Title: Proteins of microdissected human fallopian tube epithelium, precursor lesions and high-grade serous carcinoma (1 to 247 of 2474)

Epithelial cells were laser-microdissected from tissue sections of women with fallopian tube precursor lesions and/or high-grade serous carcinoma (HGSC), and their proteins were measured by mass spectrometry. FOXJ1 is a transcription factor that drives multiciliogenesis, so FOXJ1-positive regions are ciliated epithelium and FOXJ1-negative regions are mainly secretory cells, the cell type thought to give rise to HGSC. The lesions follow a proposed path toward cancer: p53 signatures (benign-looking stretches with TP53 accumulation), serous tubal intraepithelial lesions (STIL), and serous tubal intraepithelial carcinoma (STIC). STIC was sampled both from women without cancer and from women who also had HGSC, alongside invasive and metastatic carcinoma.

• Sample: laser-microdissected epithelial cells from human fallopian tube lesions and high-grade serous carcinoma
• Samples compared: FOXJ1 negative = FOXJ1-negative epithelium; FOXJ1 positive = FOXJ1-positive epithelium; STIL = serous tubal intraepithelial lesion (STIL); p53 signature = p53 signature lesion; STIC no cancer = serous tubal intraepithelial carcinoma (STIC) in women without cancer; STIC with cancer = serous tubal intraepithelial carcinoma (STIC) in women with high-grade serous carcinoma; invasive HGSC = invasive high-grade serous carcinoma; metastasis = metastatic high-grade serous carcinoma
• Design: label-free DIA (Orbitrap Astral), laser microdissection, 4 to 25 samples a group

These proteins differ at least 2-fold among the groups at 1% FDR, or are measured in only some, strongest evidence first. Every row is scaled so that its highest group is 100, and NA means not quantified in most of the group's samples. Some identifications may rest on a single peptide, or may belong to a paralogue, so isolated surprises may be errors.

gene,name,FOXJ1 negative,FOXJ1 positive,STIL,p53 signature,STIC no cancer,STIC with cancer,invasive HGSC,metastasis
TPPP3,Tubulin polymerization-promoting protein family member 3,20,100,3,2,1,<1,<1,<1
AGR2,Anterior gradient protein 2 homolog,42,100,5,13,5,2,2,1
CAPS,Calcyphosin,24,100,4,7,4,2,<1,<1
AGR3,Anterior gradient protein 3,39,100,8,10,6,7,2,2
SPATA18,Mitochondria-eating protein,25,100,4,7,3,2,2,3
CROCC,Rootletin,28,100,9,9,5,3,3,3
TMEM231,Transmembrane protein 231,25,100,15,8,4,3,5,3
ARHGAP18,Rho GTPase-activating protein 18,28,100,7,9,5,3,4,3
WDR54,WD repeat-containing protein 54,28,100,7,9,5,4,5,6
CROCC2,Ciliary rootlet coiled-coil protein 2,23,100,2,3,2,3,3,3
ALDH1A1,Aldehyde dehydrogenase 1A1,81,100,44,35,6,4,5,2
MAP1A,Microtubule-associated protein 1A,25,100,6,7,4,14,4,5
RABL2A/RABL2B,Rab-like protein 2A,32,100,8,10,5,6,7,6
TPPP,Tubulin polymerization-promoting protein,26,100,11,14,4,5,4,5
EPB41L3,Band 4.1-like protein 3,36,100,6,18,5,3,4,4
AK1,Adenylate kinase isoenzyme 1,20,100,9,8,5,4,4,4
HSPA4L,Heat shock 70 kDa protein 4L,33,100,7,20,11,6,5,8
IFT140,Intraflagellar transport protein 140 homolog,34,100,14,16,11,10,9,8
ODF2,Outer dense fiber protein 2,33,100,12,14,8,6,7,6
TRAF3IP1,TRAF3-interacting protein 1,32,100,12,11,9,11,9,6
IFT27,Intraflagellar transport protein 27 homolog,30,100,10,11,10,8,10,9
IFT74,Intraflagellar transport protein 74 homolog,36,100,19,17,16,12,15,9
ENKD1,Enkurin domain-containing protein 1,30,100,11,19,6,12,14,9
SLC27A2,Long-chain fatty acid transport protein 2,28,100,13,10,6,6,6,6
MAPRE3,Microtubule-associated protein RP/EB family member 3,28,100,13,16,7,NA,7,14
IFT172,Intraflagellar transport protein 172 homolog,30,100,17,12,14,11,13,10
BBS2,BBSome complex member BBS2,36,100,16,22,13,11,12,10
B9D1,B9 domain-containing protein 1,25,100,12,17,10,7,11,7
FDXR,"NADPH:adrenodoxin oxidoreductase, mitochondrial",47,100,12,10,12,12,12,11
ACYP1,Acylphosphatase-1,34,100,19,18,25,10,17,11
WDR35,WD repeat-containing protein 35,38,100,18,15,14,14,11,13
UBXN10,UBX domain-containing protein 10,28,100,13,10,11,5,9,9
CFAP410,Cilia- and flagella-associated protein 410,38,100,17,21,19,16,13,8
ANKRD65,Ankyrin repeat domain-containing protein 65,33,100,8,11,NA,9,7,5
NME7,Nucleoside diphosphate kinase homolog 7,33,100,15,14,16,13,15,14
IFT81,Intraflagellar transport protein 81 homolog,33,100,17,18,15,11,13,13
RFX3,Transcription factor RFX3,19,100,18,14,17,18,18,18
CIMAP1B,Ciliary microtubule associated protein 1B,20,100,7,5,NA,5,NA,NA
SERPINH1,Serpin H1,20,9,27,32,40,81,59,100
DPCD,Protein DPCD,34,100,20,20,14,13,13,18
RTN1,Reticulon-1,37,100,6,9,NA,7,5,3
OSCP1,Protein OSCP1,34,100,15,17,13,15,20,11
RFX2,DNA-binding protein RFX2,13,100,11,11,NA,NA,NA,24
ROPN1L,Ropporin-1-like protein,27,100,7,7,4,NA,NA,NA
SPATA6,Spermatogenesis-associated protein 6,27,100,10,10,NA,2,NA,NA
H1-5,Histone H1.5,25,6,55,31,80,77,100,95
GAS2L2,GAS2-like protein 2,25,100,10,10,NA,8,16,9
PCM1,Pericentriolar material 1 protein,39,100,31,34,24,16,19,12
IFT70A,Intraflagellar transport protein 70A,37,100,18,23,17,12,14,14
IFT122,Intraflagellar transport protein 122 homolog,39,100,19,19,15,19,17,16
IFT52,Intraflagellar transport protein 52 homolog,35,100,18,19,18,11,14,12
IFT56,Intraflagellar transport protein 56,34,100,22,18,19,17,15,16
EFHC1,EF-hand domain-containing protein 1,29,100,12,14,13,4,10,17
ALDH3B1,Aldehyde dehydrogenase family 3 member B1,30,100,6,9,8,9,6,14
PBLD,Phenazine biosynthesis-like domain-containing protein,30,100,10,12,8,17,12,16
CFAP57,Cilia- and flagella-associated protein 57,26,100,8,NA,8,NA,NA,8
WDR19,WD repeat-containing protein 19,36,100,21,25,18,16,17,15
CCDC170,Coiled-coil domain-containing protein 170,29,100,10,11,NA,8,10,7
MAOB,Amine oxidase [flavin-containing] B,45,100,26,22,21,7,11,5
DDX21,Nucleolar RNA helicase 2,27,16,44,33,71,85,86,100
PITPNM1,Membrane-associated phosphatidylinositol transfer protein 1,39,100,18,20,20,19,14,19
TTC21B,Tetratricopeptide repeat protein 21B,43,100,27,30,25,19,20,16
DDAH1,"N(G),N(G)-dimethylarginine dimethylaminohydrolase 1",71,100,38,65,26,15,13,13
IFT57,Intraflagellar transport protein 57 homolog,31,100,15,15,15,16,14,15
DNAJB13,DnaJ homolog subfamily B member 13,27,100,8,6,10,15,NA,NA
CKB,Creatine kinase B-type,44,100,21,35,16,9,20,3
BBS4,BBSome complex member BBS4,36,100,25,19,NA,10,26,11
DYNC2H1,Cytoplasmic dynein 2 heavy chain 1,39,100,20,21,17,15,20,17
IFT88,Intraflagellar transport protein 88 homolog,32,100,19,16,14,15,14,18
CORO7,Coronin-7,39,100,22,26,20,14,15,14
DNALI1,Axonemal dynein light intermediate polypeptide 1,31,100,11,10,8,9,9,7
RSPH1,Radial spoke head 1 homolog,32,100,11,10,16,NA,9,NA
KIF21A,Kinesin-like protein KIF21A,29,100,14,16,12,16,11,15
HSBP1,Heat shock factor-binding protein 1,31,100,17,18,13,17,14,12
GALM,Galactose mutarotase,29,100,18,25,23,13,23,12
BBS7,BBSome complex member BBS7,43,100,19,29,25,18,21,14
LZTFL1,Leucine zipper transcription factor-like protein 1,47,100,27,30,26,20,24,15
AMPD3,AMP deaminase 3,33,100,15,17,14,12,14,12
SPAG1,Sperm-associated antigen 1,32,100,12,18,16,12,12,6
STK33,Serine/threonine-protein kinase 33,28,100,12,NA,10,7,16,5
ASAH1,Acid ceramidase,60,100,29,31,24,13,17,11
MDM1,Nuclear protein MDM1,31,100,10,12,7,17,14,16
IFT25,Intraflagellar transport protein 25 homolog,30,100,16,19,21,21,21,25
FSD1L,FSD1-like protein,28,100,13,10,19,NA,11,NA
SMPD2,Sphingomyelin phosphodiesterase 2,37,100,15,17,13,13,8,17
MLF1,Myeloid leukemia factor 1,22,100,6,NA,NA,4,6,4
TUBB4B,Tubulin beta-4B chain,48,100,29,26,23,24,16,20
CYB5R1,NADH-cytochrome b5 reductase 1,36,100,24,26,20,18,16,12
PPOX,Protoporphyrinogen oxidase,32,100,23,23,21,24,23,17
CEP135,Centrosomal protein of 135 kDa,30,100,17,14,12,12,12,13
RBKS,Ribokinase,37,100,35,32,19,13,22,14
CYSTM1,Cysteine-rich and transmembrane domain-containing protein 1,50,100,29,33,24,19,17,10
SAMHD1,Deoxynucleoside triphosphate triphosphohydrolase SAMHD1,20,100,16,16,21,14,14,4
ZC2HC1A,Zinc finger C2HC domain-containing protein 1A,47,100,49,45,43,17,20,15
TMEM67,Meckelin,35,100,16,14,22,12,16,12
TCTN2,Tectonic-2,34,100,21,18,21,19,19,19
GK,Glycerol kinase,29,100,20,12,15,17,21,16
MB,Myoglobin,20,100,8,5,NA,6,NA,NA
DNAJA4,DnaJ homolog subfamily A member 4,30,100,12,12,NA,17,12,10
STXBP1,Syntaxin-binding protein 1,60,100,31,21,26,16,22,15
CETN2,Centrin-2,33,100,20,32,11,19,16,23
CRACDL,CRACD-like protein,50,100,25,22,22,15,17,16
CFAP52,Cilia- and flagella-associated protein 52,29,100,21,10,23,55,48,45
GCLM,Glutamate--cysteine ligase regulatory subunit,31,100,18,21,31,24,18,26
MKS1,Tectonic-like complex member MKS1,27,100,NA,NA,NA,NA,16,12
RSPH9,Radial spoke head protein 9 homolog,33,100,8,9,NA,NA,NA,NA
NME9,Thioredoxin domain-containing protein 6,35,100,NA,9,NA,NA,NA,NA
DNAAF5,Dynein axonemal assembly factor 5,44,100,33,28,29,24,21,25
ALDH1A2,Retinal dehydrogenase 2,100,71,40,53,16,7,7,16
PDE4DIP,Myomegalin,40,100,19,34,35,38,31,29
MCM6,DNA replication licensing factor MCM6,23,10,28,44,71,100,89,69
DDX27,Probable ATP-dependent RNA helicase DDX27,46,22,66,47,80,72,100,78
HMGN5,High mobility group nucleosome-binding domain-containing protein 5,39,100,44,25,22,15,13,18
TSGA10,Testis-specific gene 10 protein,23,100,3,7,NA,16,10,NA
LXN,Latexin,42,100,26,25,19,14,26,30
CFAP298,Cilia- and flagella-associated protein 298,37,100,20,20,26,21,23,22
NOP2,28S rRNA (cytosine(4447)-C(5))-methyltransferase,43,20,66,55,70,100,92,96
C1orf87,Uncharacterized protein C1orf87,37,100,12,9,7,20,18,NA
HSPH1,Heat shock protein 105 kDa,39,100,16,21,21,17,30,31
LRRC46,Leucine-rich repeat-containing protein 46,21,100,NA,NA,NA,7,NA,NA
MARCKSL1,MARCKS-related protein,22,9,57,49,88,100,58,76
NUDC,Nuclear migration protein nudC,45,100,27,28,30,26,25,23
SRCIN1,SRC kinase signaling inhibitor 1,28,100,NA,13,14,15,16,11
ALCAM,CD166 antigen,97,100,56,77,70,9,7,4
ODAD4,Outer dynein arm-docking complex subunit 4,25,100,9,10,NA,NA,NA,NA
BBS1,BBSome complex member BBS1,41,100,26,21,13,14,17,51
IFT20,Intraflagellar transport protein 20 homolog,30,100,13,13,13,11,18,NA
SYNE1,Nesprin-1,46,100,23,18,18,27,23,22
RUVBL1,RuvB-like 1,47,100,39,34,33,34,29,29
DNAH5,Dynein axonemal heavy chain 5,25,100,11,18,11,26,23,26
NOL10,Nucleolar protein 10,37,14,55,46,71,62,100,81
CYP27A1,"Sterol 26-hydroxylase, mitochondrial",37,100,17,18,32,22,20,11
ARHGEF2,Rho guanine nucleotide exchange factor 2,54,21,75,80,100,98,69,75
CCDC88C,Protein Daple,41,100,27,40,19,21,19,23
RPS6KA5,Ribosomal protein S6 kinase alpha-5,33,100,31,37,38,21,28,21
MCM7,DNA replication licensing factor MCM7,25,10,28,37,70,100,84,69
RUVBL2,RuvB-like 2,49,100,42,33,34,35,30,30
TMEM68,DGAT1/2-independent enzyme synthesizing storage lipids,53,100,43,35,32,25,31,28
ENDOG,"Endonuclease G, mitochondrial",44,100,15,14,16,14,20,18
DNAAF2,Protein kintoun,30,100,11,17,15,16,26,32
AATF,Protein AATF,47,15,63,43,64,74,100,89
SYTL1,Synaptotagmin-like protein 1,59,100,30,33,33,20,17,26
ZYX,Zyxin,48,16,69,72,67,100,45,67
ADSS1,Adenylosuccinate synthetase isozyme 1,30,100,22,20,30,30,32,26
MAP1B,Microtubule-associated protein 1B,31,100,9,13,14,10,9,13
MCM3,DNA replication licensing factor MCM3,31,14,39,45,77,100,88,65
MAOA,Amine oxidase [flavin-containing] A,59,100,30,39,41,12,11,9
MYH14,Myosin-14,97,100,72,73,79,28,28,13
PIBF1,Progesterone-induced-blocking factor 1,40,100,23,21,20,24,24,17
GOLM1,Golgi membrane protein 1,33,100,22,16,27,37,32,25
HKDC1,Hexokinase HKDC1,47,100,29,29,55,23,14,3
PDCD11,Protein RRP5 homolog,45,22,66,45,70,76,89,100
DNAAF3,Dynein axonemal assembly factor 3,29,100,14,13,46,26,32,11
LRRC45,Leucine-rich repeat-containing protein 45,27,100,7,11,18,NA,12,17
CAST,Calpastatin,48,100,31,35,33,21,20,34
FBXW9,F-box/WD repeat-containing protein 9,45,100,26,31,25,27,30,25
FAM98C,Protein FAM98C,57,100,39,46,22,19,35,18
WDR43,WD repeat-containing protein 43,44,24,67,48,63,75,100,95
ANXA13,Annexin A13,38,100,NA,8,NA,NA,NA,NA
CYRIB,CYFIP-related Rac1 interactor B,54,23,47,55,85,57,100,85
EPHX2,Bifunctional epoxide hydrolase 2,73,100,57,66,32,15,27,14
IMP3,U3 small nucleolar ribonucleoprotein protein IMP3,48,23,70,36,70,78,100,79
FSCN1,Fascin,32,8,32,62,49,49,42,100
ALDH6A1,"Methylmalonate-semialdehyde/malonate-semialdehyde dehydrogenase [acylating], mitochondrial",56,18,100,97,43,41,41,21
CAD,Multifunctional protein CAD,39,18,78,75,55,100,81,79
BOP1,Ribosome biogenesis protein BOP1,48,22,63,35,59,82,100,80
FLNA,Filamin-A,40,15,65,64,62,100,67,66
PLOD3,Multifunctional procollagen lysine hydroxylase and glycosyltransferase LH3,25,19,48,42,51,74,50,100
CEP97,Centrosomal protein of 97 kDa,36,100,28,16,15,15,29,22
DNAL1,Dynein axonemal light chain 1,33,100,10,28,NA,NA,NA,NA
TTC12,Tetratricopeptide repeat protein 12,35,100,12,NA,NA,14,13,NA
WDR3,WD repeat-containing protein 3,50,25,76,60,88,82,100,89
XPNPEP3,Xaa-Pro aminopeptidase 3,39,100,17,28,20,21,20,19
KPNA2,Importin subunit alpha-1,17,11,19,22,43,90,72,100
CRYZ,Quinone oxidoreductase,70,100,84,94,34,33,22,18
TXN,Thioredoxin,37,100,34,24,37,20,30,21
MRNIP,MRN complex-interacting protein,35,100,35,30,23,27,30,27
RSL1D1,Ribosomal L1 domain-containing protein 1,60,27,95,76,90,95,100,98
NOLC1,Nucleolar and coiled-body phosphoprotein 1,44,22,68,44,60,58,79,100
GBE1,"1,4-alpha-glucan-branching enzyme",61,100,46,55,29,30,33,32
MAP1LC3A,Microtubule-associated protein 1 light chain 3 alpha,NA,100,NA,NA,NA,NA,NA,5
DYNC2LI1,Cytoplasmic dynein 2 light intermediate chain 1,35,100,21,NA,15,26,14,23
MCM2,DNA replication licensing factor MCM2,26,14,32,40,68,100,90,76
UFC1,Ubiquitin-fold modifier-conjugating enzyme 1,47,100,28,38,31,32,28,27
NAT10,RNA cytidine acetyltransferase,54,26,68,58,85,72,100,92
ANKRD45,Ankyrin repeat domain-containing protein 45,34,100,NA,NA,NA,13,20,NA
CEP128,Centrosomal protein of 128 kDa,33,100,23,21,25,13,24,17
CES1,Liver carboxylesterase 1,26,100,12,9,12,9,15,16
CCDC17,Coiled-coil domain-containing protein 17,30,100,NA,12,19,54,31,12
NOP56,Nucleolar protein 56,52,22,88,54,63,68,100,65
ARL6,ADP-ribosylation factor-like protein 6,36,100,NA,NA,26,17,24,30
DYNC2I2,Cytoplasmic dynein 2 intermediate chain 2,40,100,23,22,34,21,28,27
KCNAB2,Voltage-gated potassium channel subunit beta-2,28,100,21,27,11,17,26,17
KATNIP,Katanin-interacting protein,36,100,23,26,17,19,24,NA
H1-0,Histone H1.0,87,84,100,60,26,26,29,13
BBOX1,Gamma-butyrobetaine dioxygenase,35,100,12,31,19,18,18,52
TBL3,Transducin beta-like protein 3,56,30,76,58,83,82,100,90
TRIP6,Thyroid receptor-interacting protein 6,49,21,76,49,67,100,76,89
RCC2,Protein RCC2,41,21,52,54,79,81,86,100
CADM1,Cell adhesion molecule 1,70,73,44,100,41,17,25,12
DNAJB6,DnaJ homolog subfamily B member 6,30,100,20,20,24,18,19,20
STK11IP,Serine/threonine-protein kinase 11-interacting protein,48,100,34,33,41,23,34,26
NPHP4,Nephrocystin-4,30,100,16,17,NA,15,18,15
CEP41,Centrosomal protein of 41 kDa,39,100,18,27,25,18,25,26
WIPF3,WAS/WASL-interacting protein family member 3,45,100,NA,NA,NA,NA,12,NA
GSTA2,Glutathione S-transferase A2,21,100,9,10,NA,8,12,11
DBN1,Drebrin,23,13,41,56,55,100,66,98
PWP2,Periodic tryptophan protein 2 homolog,55,28,70,54,83,79,100,87
UCK1,Uridine-cytidine kinase 1,47,100,30,33,20,28,22,38
WDR12,Ribosome biogenesis protein WDR12,48,26,71,55,72,86,100,86
CTSD,Cathepsin D,36,100,25,26,21,19,20,21
NCALD,Neurocalcin-delta,56,100,40,56,47,29,31,23
NLN,"Neurolysin, mitochondrial",33,17,84,100,70,65,51,65
STING1,Stimulator of interferon genes protein,48,100,22,16,16,25,10,20
CLIC4,Chloride intracellular channel protein 4,20,11,29,47,80,30,39,100
SCAMP4,Secretory carrier-associated membrane protein 4,61,100,40,44,28,20,20,25
SELENBP1,Methanethiol oxidase,50,100,56,75,33,26,24,11
NOP58,Nucleolar protein 58,49,22,88,55,63,68,100,63
HEATR1,HEAT repeat-containing protein 1,49,30,68,55,73,84,100,92
PAX8,Paired box protein Pax-8,64,19,94,74,64,81,80,100
NAB2,NGFI-A-binding protein 2,42,22,55,40,46,56,100,93
TRMT1L,tRNA (guanine(27)-N(2))-dimethyltransferase,34,100,37,34,44,47,59,51
CEP164,Centrosomal protein of 164 kDa,35,100,26,22,33,15,32,25
CC2D2A,Coiled-coil and C2 domain-containing protein 2A,41,100,NA,NA,NA,14,25,30
CAPSL,Calcyphosin-like protein,30,100,15,NA,NA,NA,NA,NA
TTC34,Tetratricopeptide repeat protein 34,28,100,14,NA,NA,NA,NA,NA
MCU,"Calcium uniporter protein, mitochondrial",41,100,43,37,28,34,35,25
TAGLN,Transgelin,9,9,13,9,26,80,47,100
MECP2,Methyl-CpG-binding protein 2,78,84,100,71,36,25,41,21
BBS5,BBSome complex member BBS5,36,100,21,26,NA,13,30,37
DNAH9,Dynein axonemal heavy chain 9,35,100,22,24,23,38,31,26
KIF3A,Kinesin-like protein KIF3A,51,100,32,38,39,32,37,30
KATNB1,Katanin p80 WD40 repeat-containing subunit B1,45,100,29,28,22,26,27,35
PTGS1,Prostaglandin G/H synthase 1,62,14,100,85,38,45,36,20
ECHDC2,"Enoyl-CoA hydratase domain-containing protein 2, mitochondrial",80,100,55,63,39,14,26,NA
NFATC2,"Nuclear factor of activated T-cells, cytoplasmic 2",48,100,47,51,25,24,26,32
ALDH5A1,"Succinate-semialdehyde dehydrogenase, mitochondrial",55,100,65,59,45,45,58,10
RRP1B,Ribosomal RNA processing protein 1 homolog B,54,26,72,59,84,87,100,76
AKR1C3,Aldo-keto reductase family 1 member C3,60,100,27,51,48,18,15,15
SFXN3,Sideroflexin-3,43,100,37,40,26,29,24,30
STMN1,Stathmin,20,13,36,59,99,54,65,100
SLC35A2,UDP-galactose translocator,40,100,28,20,29,37,31,38
HAGH,"Hydroxyacylglutathione hydrolase, mitochondrial",43,100,27,37,36,26,29,29
PCYT2,Ethanolamine-phosphate cytidylyltransferase,52,100,31,27,26,29,28,32
CORO2B,Coronin-2B,49,100,24,47,20,26,29,37
KIF13B,Kinesin-like protein KIF13B,98,100,57,76,46,37,32,29
SERPINB6,Serpin B6,51,100,35,53,30,27,22,29

Cilium components peak sharply in FOXJ1-positive epithelium and stay low in the lesions and carcinomas. These include rootletin, CROCC2, TPPP3, calcyphosin, BBS2 and several intraflagellar transport proteins (IFT27, IFT74, IFT140, IFT172). Aldehyde dehydrogenase 1A1 is high in both kinds of normal epithelium and intermediate in STIL and p53 signatures, but falls to a few percent of its peak in STIC and carcinoma. Ciliated and secretory cells are intermingled in the tube, so each normal fraction carries some proteins of the other cell type.